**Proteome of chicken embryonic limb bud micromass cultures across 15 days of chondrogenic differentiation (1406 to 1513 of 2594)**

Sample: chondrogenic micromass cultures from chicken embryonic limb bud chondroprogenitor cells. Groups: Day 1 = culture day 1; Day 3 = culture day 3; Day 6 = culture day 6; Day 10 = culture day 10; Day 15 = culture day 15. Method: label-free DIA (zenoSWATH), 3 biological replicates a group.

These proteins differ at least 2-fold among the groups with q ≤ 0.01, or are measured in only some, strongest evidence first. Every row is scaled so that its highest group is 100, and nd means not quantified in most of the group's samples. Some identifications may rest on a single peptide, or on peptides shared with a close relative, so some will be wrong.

gene_name	description	Day 1	Day 3	Day 6	Day 10	Day 15
AQP3	Aquaglyceroporin-3	nd	nd	88	100	24
A0A1D5PFE0	Collagen type XXVI alpha 1 chain	67	53	56	100	40
FHL1	Uncharacterized protein	nd	73	100	39	50
A0A3Q3AJD3	WH1 domain-containing protein	100	57	23	80	87
TXNRD3	Thioredoxin-disulfide reductase	46	64	66	80	100
SYNE2	Uncharacterized protein	100	60	51	24	37
LDB2	LIM domain-binding protein 2	62	100	74	30	nd
GRHPR	Uncharacterized protein	40	55	100	67	61
APLP2	Uncharacterized protein	100	21	nd	nd	nd
ZYX	Zyxin	100	32	38	61	80
ANKMY2	Ankyrin repeat and MYND domain-containing protein 2	38	86	91	86	100
TDG	UDG domain-containing protein	100	40	36	46	25
Ufd1l	Ubiquitin fusion-degradation 1-like protein	47	77	87	100	92
IGF-1R	Tyrosine-protein kinase receptor	100	82	49	38	35
ACBD6	Acyl-CoA-binding domain-containing protein 6	100	37	49	45	31
U2AF1	U2snRNP auxiliary factor small subunit	100	65	43	66	56
RBBP4	Histone-binding protein RBBP4	73	100	70	48	43
DPP8	Uncharacterized protein	45	79	100	77	89
ST3GAL3	Uncharacterized protein	21	nd	45	100	71
PDE6D	Retinal rod rhodopsin-sensitive cGMP 3',5'-cyclic phosphodiesterase subunit delta	43	68	84	90	100
SLMAP	FHA domain-containing protein	41	32	53	50	100
COMP	Uncharacterized protein	45	21	38	100	32
SLC30A7	Zinc transporter 7	41	65	99	100	82
STAG1	SCD domain-containing protein	100	94	84	50	39
IDH3A	Isocitrate dehydrogenase	71	42	70	90	100
RPL31	60S ribosomal protein L31	100	61	44	43	39
ACAT2	Uncharacterized protein	63	100	94	65	50
MED1	Mediator of RNA polymerase II transcription subunit 1	100	90	70	50	39
CLNS1A	Chloride conductance regulatory protein ICln	100	45	44	41	34
ARMT1	Sugar phosphate phosphatase	42	61	69	78	100
ATP6V1B2	Vacuolar proton pump subunit B	72	70	44	82	100
BRD4	Uncharacterized protein	100	90	57	42	44
RCJMB04_32e20	WD_REPEATS_REGION domain-containing protein	100	58	42	39	46
GXYLT2	Uncharacterized protein	60	100	80	28	nd
IGSF9	Calponin-homology (CH) domain-containing protein	66	42	71	66	100
LMO1	Uncharacterized protein	54	79	100	30	nd
FUNDC2	Uncharacterized protein	43	61	76	90	100
G3BP1	Uncharacterized protein	100	68	44	47	57
SEPT12	Septin	100	79	44	58	54
NXF1	Uncharacterized protein	100	48	47	39	35
SPRYD7	SPRY domain-containing protein 7	37	64	76	83	100
FDFT1	Squalene synthase	100	87	38	33	34
PPM1H	PPM-type phosphatase domain-containing protein	26	76	100	94	64
UTP20	DRIM domain-containing protein	100	75	42	44	41
LOC107057175	Nbl1_Borealin_N domain-containing protein	100	49	nd	nd	15
QRICH1	DUF3504 domain-containing protein	100	69	65	44	36
A0A3Q2U2D3	RIX1 domain-containing protein	100	69	68	47	34
DDX42	RNA helicase	100	66	59	39	35
CDK19	Protein kinase domain-containing protein	83	100	76	63	31
PLA2G15	Uncharacterized protein	40	21	100	30	30
ISY1	Uncharacterized protein	100	72	31	57	54
EOGT	EGF domain-specific O-linked N-acetylglucosamine transferase	21	35	57	100	79
NOL10	Nucleolar protein 10	100	57	38	45	55
cRac1A	small monomeric GTPase	44	65	82	73	100
ALAD	Delta-aminolevulinic acid dehydratase	45	89	100	65	79
ANXA6	Annexin	45	78	100	82	85
IMP4	Brix domain-containing protein	100	54	35	37	41
TMEM87B	Uncharacterized protein	54	46	59	94	100
TBL1X	Uncharacterized protein	100	86	97	54	42
LOC107049496	Uncharacterized protein	46	94	100	56	37
DBR1	Lariat debranching enzyme	77	100	84	49	39
RTN4	Reticulon	46	60	52	58	100
LHPP	Uncharacterized protein	40	93	100	82	80
SCAMP4	Secretory carrier-associated membrane protein	39	38	71	87	100
DTYMK	dTMP kinase	100	92	63	51	35
EMG1	Uncharacterized protein	100	68	45	45	49
C11H19orf12	C19orf12 homolog	100	nd	24	21	nd
GLG1	Golgi apparatus protein 1	47	87	100	67	62
A0A1D5P6Q6	TARBP2 subunit of RISC loading complex	96	100	66	36	40
ECH1	Uncharacterized protein	45	100	87	95	95
HSPBP1	Uncharacterized protein	70	35	42	77	100
SLC2A1	Solute carrier family 2, facilitated glucose transporter member 1	42	50	48	66	100
SDC1	Syndecan	100	24	nd	36	nd
SPTAN1	Spectrin alpha chain, non-erythrocytic 1	72	100	97	61	48
NAXD	ATP-dependent (S)-NAD(P)H-hydrate dehydratase	43	79	100	83	83
LYPLA1	Abhydrolase_2 domain-containing protein	100	46	83	49	43
INTS1	DUF3677 domain-containing protein	100	84	65	48	41
DNPEP	Aspartyl aminopeptidase	46	100	94	79	85
MESDC2	LDLR chaperone MESD	47	55	80	100	85
DIP2C	DMAP_binding domain-containing protein	32	68	91	80	100
GPC2	Uncharacterized protein	100	32	19	43	nd
A0A1D5P5W8	Uncharacterized protein	88	100	65	47	36
OTUB1	Ubiquitin thioesterase	100	64	56	51	39
ARHGAP17	Uncharacterized protein	100	60	39	53	68
FYCO1	Uncharacterized protein	nd	28	nd	33	100
PATL1	PAT1 domain-containing protein	100	71	57	50	26
CAMK2G	Calcium/calmodulin-dependent protein kinase	33	84	100	77	90
HMGI-C	High mobility group protein I-C	82	100	36	60	52
ME3	Malic enzyme	38	61	100	69	82
TPM3	Uncharacterized protein	37	49	70	69	100
PARP3	Protein mono-ADP-ribosyltransferase PARP3	32	47	82	60	100
BTF3L4	Transcription factor BTF3	100	68	41	62	75
ALDH4A1	Multifunctional fusion protein	100	58	51	51	45
STXBP1	Syntaxin-binding protein 1	93	53	39	70	100
RPF1	Brix domain-containing protein	100	64	39	41	36
GOSR2	Uncharacterized protein	100	48	41	81	80
ABI1	Uncharacterized protein	100	54	31	62	60
RCJMB04_10i19	t-SNARE coiled-coil homology domain-containing protein	39	29	nd	96	100
EPHA4	Receptor protein-tyrosine kinase	100	95	61	31	nd
IWS1	TFIIS N-terminal domain-containing protein	100	72	48	60	42
REL	Transcription factor p65	39	79	94	92	100
PHF2	Uncharacterized protein	100	52	46	33	43
COQ7	5-demethoxyubiquinone hydroxylase, mitochondrial	100	40	35	69	59
UGT2A1	UDP-glucuronosyltransferase	nd	nd	nd	25	100
ZCCHC24	CCHC-type domain-containing protein	65	86	100	41	37
A0A1D5PFW3	Splicing regulatory glutamic acid and lysine rich protein 1	100	58	61	49	42
EIF1	Eukaryotic translation initiation factor 1	100	42	30	39	46
A0A1D5PNQ8	RING-type E3 ubiquitin transferase	35	57	100	89	75